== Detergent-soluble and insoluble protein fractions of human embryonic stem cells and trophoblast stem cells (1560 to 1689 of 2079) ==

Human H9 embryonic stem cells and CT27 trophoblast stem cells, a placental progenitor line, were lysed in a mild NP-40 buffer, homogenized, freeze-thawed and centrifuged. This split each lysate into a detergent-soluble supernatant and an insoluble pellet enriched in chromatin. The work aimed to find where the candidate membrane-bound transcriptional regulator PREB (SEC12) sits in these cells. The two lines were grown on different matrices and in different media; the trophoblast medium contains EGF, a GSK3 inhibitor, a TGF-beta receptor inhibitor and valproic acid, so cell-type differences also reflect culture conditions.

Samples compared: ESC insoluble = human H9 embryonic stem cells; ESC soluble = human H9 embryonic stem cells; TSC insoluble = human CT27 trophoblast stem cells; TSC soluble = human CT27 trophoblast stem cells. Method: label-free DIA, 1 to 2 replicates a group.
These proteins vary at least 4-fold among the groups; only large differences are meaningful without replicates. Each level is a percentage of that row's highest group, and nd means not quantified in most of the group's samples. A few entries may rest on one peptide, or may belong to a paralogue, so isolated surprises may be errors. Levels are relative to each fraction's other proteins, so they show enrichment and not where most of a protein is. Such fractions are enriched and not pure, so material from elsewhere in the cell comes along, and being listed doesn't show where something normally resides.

• TNPO3, Transportin-3 [ESC insoluble = 14, ESC soluble = 100, TSC insoluble = nd, TSC soluble = 45]
• MRPL44, Large ribosomal subunit protein mL44 [ESC insoluble = 14, ESC soluble = 90, TSC insoluble = 11, TSC soluble = 100]
• GOLGB1, Golgin subfamily B member 1 [ESC insoluble = 16, ESC soluble = 25, TSC insoluble = 17, TSC soluble = 100]
• SIX4, Homeobox protein SIX4 [ESC insoluble = 100, ESC soluble = 5, TSC insoluble = 42, TSC soluble = nd]
• TMEM128, Transmembrane protein 128 [ESC insoluble = 8, ESC soluble = 22, TSC insoluble = 19, TSC soluble = 100]
• ALDH3A2, Aldehyde dehydrogenase family 3 member A2 [ESC insoluble = 32, ESC soluble = 100, TSC insoluble = 16, TSC soluble = 81]
• TPBG, Trophoblast glycoprotein [ESC insoluble = nd, ESC soluble = 16, TSC insoluble = 20, TSC soluble = 100]
• MECR, Enoyl-[acyl-carrier-protein] reductase, mitochondrial [ESC insoluble = nd, ESC soluble = 14, TSC insoluble = nd, TSC soluble = 100]
• TRRAP, Transformation/transcription domain-associated protein [ESC insoluble = 100, ESC soluble = 32, TSC insoluble = 17, TSC soluble = 26]
• BRIX1, Ribosome biogenesis protein BRX1 homolog [ESC insoluble = 84, ESC soluble = 29, TSC insoluble = 100, TSC soluble = 24]
• CYSTM1, Cysteine-rich and transmembrane domain-containing protein 1 [ESC insoluble = nd, ESC soluble = 20, TSC insoluble = nd, TSC soluble = 100]
• GPATCH1, G patch domain-containing protein 1 [ESC insoluble = 41, ESC soluble = <1, TSC insoluble = 100, TSC soluble = 3]
• IRF2BP1, Interferon regulatory factor 2-binding protein 1 [ESC insoluble = 100, ESC soluble = 51, TSC insoluble = 6, TSC soluble = 37]
• ACP5, Tartrate-resistant acid phosphatase type 5 [ESC insoluble = 11, ESC soluble = 8, TSC insoluble = 100, TSC soluble = 39]
• JPH1, Junctophilin-1 [ESC insoluble = 100, ESC soluble = 36, TSC insoluble = 12, TSC soluble = nd]
• DERL1, Derlin-1 [ESC insoluble = 18, ESC soluble = 55, TSC insoluble = 12, TSC soluble = 100]
• AEBP2, Zinc finger protein AEBP2 [ESC insoluble = 43, ESC soluble = 15, TSC insoluble = 100, TSC soluble = 21]
• CAV1, Caveolin-1 [ESC insoluble = 6, ESC soluble = 7, TSC insoluble = 100, TSC soluble = 40]
• ZNF592, Zinc finger protein 592 [ESC insoluble = 100, ESC soluble = 8, TSC insoluble = 95, TSC soluble = 19]
• PDXDC1, Pyridoxal-dependent decarboxylase domain-containing protein 1 [ESC insoluble = 61, ESC soluble = 99, TSC insoluble = 23, TSC soluble = 100]
• CCDC167, Coiled-coil domain-containing protein 167 [ESC insoluble = 8, ESC soluble = nd, TSC insoluble = 50, TSC soluble = 100]
• PRDM2, PR domain zinc finger protein 2 [ESC insoluble = 33, ESC soluble = nd, TSC insoluble = 100, TSC soluble = 7]
• MINPP1, Multiple inositol polyphosphate phosphatase 1 [ESC insoluble = 15, ESC soluble = 65, TSC insoluble = 10, TSC soluble = 100]
• MST1R, Macrophage-stimulating protein receptor [ESC insoluble = 38, ESC soluble = nd, TSC insoluble = 18, TSC soluble = 100]
• EMC6, ER membrane protein complex subunit 6 [ESC insoluble = 12, ESC soluble = 37, TSC insoluble = 32, TSC soluble = 100]
• PIN4, Peptidyl-prolyl cis-trans isomerase NIMA-interacting 4 [ESC insoluble = 100, ESC soluble = 75, TSC insoluble = 47, TSC soluble = 23]
• TMBIM1, Protein lifeguard 3 [ESC insoluble = nd, ESC soluble = nd, TSC insoluble = 9, TSC soluble = 100]
• TTYH3, Protein tweety homolog 3 [ESC insoluble = 36, ESC soluble = 100, TSC insoluble = 23, TSC soluble = 80]
• MRPL32, Large ribosomal subunit protein bL32m [ESC insoluble = 23, ESC soluble = 76, TSC insoluble = 10, TSC soluble = 100]
• KLF5, Krueppel-like factor 5 [ESC insoluble = nd, ESC soluble = nd, TSC insoluble = 100, TSC soluble = 17]
• CRKL, Crk-like protein [ESC insoluble = 57, ESC soluble = 100, TSC insoluble = 25, TSC soluble = 52]
• C1orf174, UPF0688 protein C1orf174 [ESC insoluble = 33, ESC soluble = 5, TSC insoluble = 100, TSC soluble = 5]
• BNIP1, Vesicle transport protein SEC20 [ESC insoluble = 26, ESC soluble = 24, TSC insoluble = nd, TSC soluble = 100]
• CLCC1, Chloride channel CLIC-like protein 1 [ESC insoluble = 3, ESC soluble = 24, TSC insoluble = 6, TSC soluble = 100]
• MARVELD3, MARVEL domain-containing protein 3 [ESC insoluble = 21, ESC soluble = nd, TSC insoluble = 100, TSC soluble = 49]
• CDKN2AIPNL, CDKN2AIP N-terminal-like protein [ESC insoluble = 17, ESC soluble = 54, TSC insoluble = 16, TSC soluble = 100]
• SEMA7A, Semaphorin-7A [ESC insoluble = 7, ESC soluble = 7, TSC insoluble = 100, TSC soluble = 15]
• FAR1, Fatty acyl-CoA reductase 1 [ESC insoluble = 63, ESC soluble = 100, TSC insoluble = 25, TSC soluble = 68]
• CHMP6, Charged multivesicular body protein 6 [ESC insoluble = 4, ESC soluble = 25, TSC insoluble = 32, TSC soluble = 100]
• PWP2, Periodic tryptophan protein 2 homolog [ESC insoluble = 82, ESC soluble = 21, TSC insoluble = 100, TSC soluble = 31]
• ZBTB40, Zinc finger and BTB domain-containing protein 40 [ESC insoluble = 41, ESC soluble = 25, TSC insoluble = 100, TSC soluble = 12]
• GATC, Glutamyl-tRNA(Gln) amidotransferase subunit C, mitochondrial [ESC insoluble = 16, ESC soluble = 26, TSC insoluble = 23, TSC soluble = 100]
• EMILIN3, EMILIN-3 [ESC insoluble = nd, ESC soluble = 20, TSC insoluble = nd, TSC soluble = 100]
• MIS18BP1, Mis18-binding protein 1 [ESC insoluble = 100, ESC soluble = 24, TSC insoluble = 45, TSC soluble = nd]
• AKR1E2, 1,5-anhydro-D-fructose reductase [ESC insoluble = 27, ESC soluble = 100, TSC insoluble = nd, TSC soluble = 8]
• PAPSS1, Bifunctional 3'-phosphoadenosine 5'-phosphosulfate synthase 1 [ESC insoluble = 100, ESC soluble = 94, TSC insoluble = 21, TSC soluble = 55]
• MTFR2, Mitochondrial fission regulator 2 [ESC insoluble = nd, ESC soluble = 17, TSC insoluble = 45, TSC soluble = 100]
• ERBIN, Erbin [ESC insoluble = 30, ESC soluble = 11, TSC insoluble = 100, TSC soluble = 39]
• TMOD2, Tropomodulin-2 [ESC insoluble = nd, ESC soluble = nd, TSC insoluble = 100, TSC soluble = 8]
• VMA12, Vacuolar ATPase assembly protein VMA12 [ESC insoluble = 20, ESC soluble = 24, TSC insoluble = 100, TSC soluble = 56]
• ZNF106, Zinc finger protein 106 [ESC insoluble = 100, ESC soluble = 24, TSC insoluble = 47, TSC soluble = 22]
• NT5DC2, 5'-nucleotidase domain-containing protein 2 [ESC insoluble = 45, ESC soluble = 100, TSC insoluble = 11, TSC soluble = 20]
• GBE1, 1,4-alpha-glucan-branching enzyme [ESC insoluble = 74, ESC soluble = 23, TSC insoluble = 100, TSC soluble = nd]
• WFS1, Wolframin [ESC insoluble = 17, ESC soluble = 53, TSC insoluble = 100, TSC soluble = 98]
• ITPK1, Inositol-tetrakisphosphate 1-kinase [ESC insoluble = 100, ESC soluble = 62, TSC insoluble = 5, TSC soluble = 10]
• CHD2, Chromodomain-helicase-DNA-binding protein 2 [ESC insoluble = 49, ESC soluble = 4, TSC insoluble = 100, TSC soluble = nd]
• SDF4, 45 kDa calcium-binding protein [ESC insoluble = 32, ESC soluble = 50, TSC insoluble = 22, TSC soluble = 100]
• MBD1, Methyl-CpG-binding domain protein 1 [ESC insoluble = 59, ESC soluble = nd, TSC insoluble = 100, TSC soluble = 12]
• SNIP1, Smad nuclear-interacting protein 1 [ESC insoluble = 76, ESC soluble = 10, TSC insoluble = 100, TSC soluble = 11]
• MRPL9, Large ribosomal subunit protein bL9m [ESC insoluble = 12, ESC soluble = 53, TSC insoluble = 23, TSC soluble = 100]
• DNAJC7, DnaJ homolog subfamily C member 7 [ESC insoluble = 100, ESC soluble = 87, TSC insoluble = 23, TSC soluble = 55]
• GATAD2B, Transcriptional repressor p66-beta [ESC insoluble = 100, ESC soluble = 27, TSC insoluble = 22, TSC soluble = 29]
• PFDN1, Prefoldin subunit 1 [ESC insoluble = 14, ESC soluble = 100, TSC insoluble = nd, TSC soluble = 97]
• FMR1, Fragile X messenger ribonucleoprotein 1 [ESC insoluble = 100, ESC soluble = 23, TSC insoluble = 100, TSC soluble = 23]
• OS9, Protein OS-9 [ESC insoluble = 32, ESC soluble = 22, TSC insoluble = 35, TSC soluble = 100]
• PLEKHG6, Pleckstrin homology domain-containing family G member 6 [ESC insoluble = 10, ESC soluble = nd, TSC insoluble = 100, TSC soluble = 7]
• SEC22A, Vesicle-trafficking protein SEC22a [ESC insoluble = nd, ESC soluble = 18, TSC insoluble = nd, TSC soluble = 100]
• HAPLN1, Hyaluronan and proteoglycan link protein 1 [ESC insoluble = 1, ESC soluble = 1, TSC insoluble = 73, TSC soluble = 100]
• ADPGK, ADP-dependent glucokinase [ESC insoluble = 16, ESC soluble = 51, TSC insoluble = 16, TSC soluble = 100]
• HK2, Hexokinase-2 [ESC insoluble = 37, ESC soluble = 100, TSC insoluble = 22, TSC soluble = 92]
• ANKFY1, Rabankyrin-5 [ESC insoluble = 47, ESC soluble = 55, TSC insoluble = 17, TSC soluble = 100]
• RBMX2, RNA-binding motif protein, X-linked 2 [ESC insoluble = 100, ESC soluble = 18, TSC insoluble = 62, TSC soluble = 20]
• POU2F1, POU domain, class 2, transcription factor 1 [ESC insoluble = 98, ESC soluble = 14, TSC insoluble = 100, TSC soluble = 12]
• GMFB, Glia maturation factor beta [ESC insoluble = 14, ESC soluble = 100, TSC insoluble = nd, TSC soluble = 32]
• PGLS, 6-phosphogluconolactonase [ESC insoluble = 31, ESC soluble = 100, TSC insoluble = 9, TSC soluble = 45]
• CDK5RAP3, CDK5 regulatory subunit-associated protein 3 [ESC insoluble = 28, ESC soluble = 45, TSC insoluble = 16, TSC soluble = 100]
• VPS72, Vacuolar protein sorting-associated protein 72 homolog [ESC insoluble = 100, ESC soluble = 8, TSC insoluble = 70, TSC soluble = 13]
• NOM1, Nucleolar MIF4G domain-containing protein 1 [ESC insoluble = 48, ESC soluble = 23, TSC insoluble = 100, TSC soluble = 92]
• TMEM259, Membralin [ESC insoluble = 15, ESC soluble = 38, TSC insoluble = 21, TSC soluble = 100]
• TMEM120A, Transmembrane protein 120A [ESC insoluble = nd, ESC soluble = 17, TSC insoluble = 24, TSC soluble = 100]
• FBLIM1, Filamin-binding LIM protein 1 [ESC insoluble = 100, ESC soluble = 74, TSC insoluble = 18, TSC soluble = 32]
• TGOLN2, Trans-Golgi network integral membrane protein 2 [ESC insoluble = nd, ESC soluble = 10, TSC insoluble = nd, TSC soluble = 100]
• AIF1L, Allograft inflammatory factor 1-like [ESC insoluble = 100, ESC soluble = 50, TSC insoluble = 70, TSC soluble = 16]
• POGLUT3, Protein O-glucosyltransferase 3 [ESC insoluble = nd, ESC soluble = 23, TSC insoluble = 19, TSC soluble = 100]
• ST14, Suppressor of tumorigenicity 14 protein [ESC insoluble = nd, ESC soluble = 16, TSC insoluble = 48, TSC soluble = 100]
• ZW10, Centromere/kinetochore protein zw10 homolog [ESC insoluble = 25, ESC soluble = 96, TSC insoluble = 23, TSC soluble = 100]
• TP53I3, Quinone oxidoreductase PIG3 [ESC insoluble = 20, ESC soluble = 100, TSC insoluble = nd, TSC soluble = 17]
• AHDC1, Transcription factor Gibbin [ESC insoluble = 58, ESC soluble = 8, TSC insoluble = 100, TSC soluble = 43]
• SEC16A, Protein transport protein Sec16A [ESC insoluble = 21, ESC soluble = 24, TSC insoluble = 100, TSC soluble = 71]
• CCDC71L, Coiled-coil domain-containing protein 71L [ESC insoluble = 100, ESC soluble = 7, TSC insoluble = 36, TSC soluble = nd]
• AAMP, Angio-associated migratory cell protein [ESC insoluble = 43, ESC soluble = 100, TSC insoluble = 11, TSC soluble = 65]
• ASMTL, Probable bifunctional dTTP/UTP pyrophosphatase/methyltransferase protein [ESC insoluble = 79, ESC soluble = 100, TSC insoluble = nd, TSC soluble = 14]
• ARMC1, Armadillo repeat-containing protein 1 [ESC insoluble = 34, ESC soluble = 24, TSC insoluble = 28, TSC soluble = 100]
• TSG101, Tumor susceptibility gene 101 protein [ESC insoluble = 15, ESC soluble = 56, TSC insoluble = nd, TSC soluble = 100]
• ZPR1, Zinc finger protein ZPR1 [ESC insoluble = 100, ESC soluble = 79, TSC insoluble = 12, TSC soluble = 35]
• MRPS10, Small ribosomal subunit protein uS10m [ESC insoluble = 24, ESC soluble = 40, TSC insoluble = 37, TSC soluble = 100]
• KPNA3, Importin subunit alpha-4 [ESC insoluble = 12, ESC soluble = 72, TSC insoluble = 10, TSC soluble = 100]
• MGAT1, Alpha-1,3-mannosyl-glycoprotein 2-beta-N-acetylglucosaminyltransferase [ESC insoluble = 32, ESC soluble = 23, TSC insoluble = 100, TSC soluble = 79]
• SLC44A1, Choline transporter-like protein 1 [ESC insoluble = 20, ESC soluble = 79, TSC insoluble = 27, TSC soluble = 100]
• UBE2T, Ubiquitin-conjugating enzyme E2 T [ESC insoluble = 12, ESC soluble = 100, TSC insoluble = nd, TSC soluble = 8]
• NFYA, Nuclear transcription factor Y subunit alpha [ESC insoluble = 94, ESC soluble = nd, TSC insoluble = 100, TSC soluble = 11]
• UTP25, U3 small nucleolar RNA-associated protein 25 homolog [ESC insoluble = 100, ESC soluble = 13, TSC insoluble = 94, TSC soluble = 22]
• SLC1A4, Neutral amino acid transporter A [ESC insoluble = nd, ESC soluble = nd, TSC insoluble = 11, TSC soluble = 100]
• RAB3B, Ras-related protein Rab-3B [ESC insoluble = 10, ESC soluble = 100, TSC insoluble = 12, TSC soluble = 84]
• UBE4A, Ubiquitin conjugation factor E4 A [ESC insoluble = 14, ESC soluble = 37, TSC insoluble = nd, TSC soluble = 100]
• NDUFA12, NADH dehydrogenase [ubiquinone] 1 alpha subcomplex subunit 12 [ESC insoluble = 16, ESC soluble = 37, TSC insoluble = 100, TSC soluble = 44]
• KLHL7, Kelch-like protein 7 [ESC insoluble = 100, ESC soluble = 31, TSC insoluble = 65, TSC soluble = 10]
• RAD18, E3 ubiquitin-protein ligase RAD18 [ESC insoluble = 100, ESC soluble = 21, TSC insoluble = 96, TSC soluble = 9]
• FAM98A, Protein FAM98A [ESC insoluble = 100, ESC soluble = 52, TSC insoluble = 99, TSC soluble = 24]
• PHPT1, 14 kDa phosphohistidine phosphatase [ESC insoluble = 100, ESC soluble = 47, TSC insoluble = nd, TSC soluble = 5]
• P4HA2, Prolyl 4-hydroxylase subunit alpha-2 [ESC insoluble = 9, ESC soluble = 13, TSC insoluble = 15, TSC soluble = 100]
• CCNYL1, Cyclin-Y-like protein 1 [ESC insoluble = 41, ESC soluble = 25, TSC insoluble = 35, TSC soluble = 100]
• ACSF2, Medium-chain acyl-CoA ligase ACSF2, mitochondrial [ESC insoluble = 10, ESC soluble = 11, TSC insoluble = 33, TSC soluble = 100]
• TCF7L2, Transcription factor 7-like 2 [ESC insoluble = 100, ESC soluble = 6, TSC insoluble = 58, TSC soluble = 13]
• WDR55, WD repeat-containing protein 55 [ESC insoluble = 63, ESC soluble = 15, TSC insoluble = 100, TSC soluble = 23]
• ARHGEF39, Rho guanine nucleotide exchange factor 39 [ESC insoluble = 49, ESC soluble = nd, TSC insoluble = 100, TSC soluble = 8]
• PRCP, Lysosomal Pro-X carboxypeptidase [ESC insoluble = 22, ESC soluble = 100, TSC insoluble = 17, TSC soluble = 67]
• CXXC5, CXXC-type zinc finger protein 5 [ESC insoluble = 100, ESC soluble = 7, TSC insoluble = nd, TSC soluble = nd]
• PCYOX1, Prenylcysteine oxidase 1 [ESC insoluble = 7, ESC soluble = 100, TSC insoluble = nd, TSC soluble = 87]
• SEC62, Translocation protein SEC62 [ESC insoluble = 16, ESC soluble = 43, TSC insoluble = 29, TSC soluble = 100]
• PTDSS2, Phosphatidylserine synthase 2 [ESC insoluble = 21, ESC soluble = 100, TSC insoluble = 41, TSC soluble = 38]
• GPC6, Glypican-6 [ESC insoluble = 100, ESC soluble = 16, TSC insoluble = nd, TSC soluble = nd]
• CORO2A, Coronin-2A [ESC insoluble = 100, ESC soluble = 17, TSC insoluble = 87, TSC soluble = 11]
• PPP2R2A, Serine/threonine-protein phosphatase 2A 55 kDa regulatory subunit B alpha isoform [ESC insoluble = 28, ESC soluble = 100, TSC insoluble = 10, TSC soluble = 38]
• SH3BP4, SH3 domain-binding protein 4 [ESC insoluble = 24, ESC soluble = 24, TSC insoluble = 100, TSC soluble = 77]
• TCF7L1, Transcription factor 7-like 1 [ESC insoluble = 100, ESC soluble = 21, TSC insoluble = 15, TSC soluble = 4]
• ZCCHC10, Zinc finger CCHC domain-containing protein 10 [ESC insoluble = 100, ESC soluble = 5, TSC insoluble = 99, TSC soluble = nd]
• AKR7A2, Aflatoxin B1 aldehyde reductase member 2 [ESC insoluble = 57, ESC soluble = 100, TSC insoluble = 8, TSC soluble = 74]
• YIPF3, Protein YIPF3 [ESC insoluble = nd, ESC soluble = 58, TSC insoluble = 10, TSC soluble = 100]
• NUDT5, ADP-sugar pyrophosphatase [ESC insoluble = nd, ESC soluble = 100, TSC insoluble = nd, TSC soluble = 21]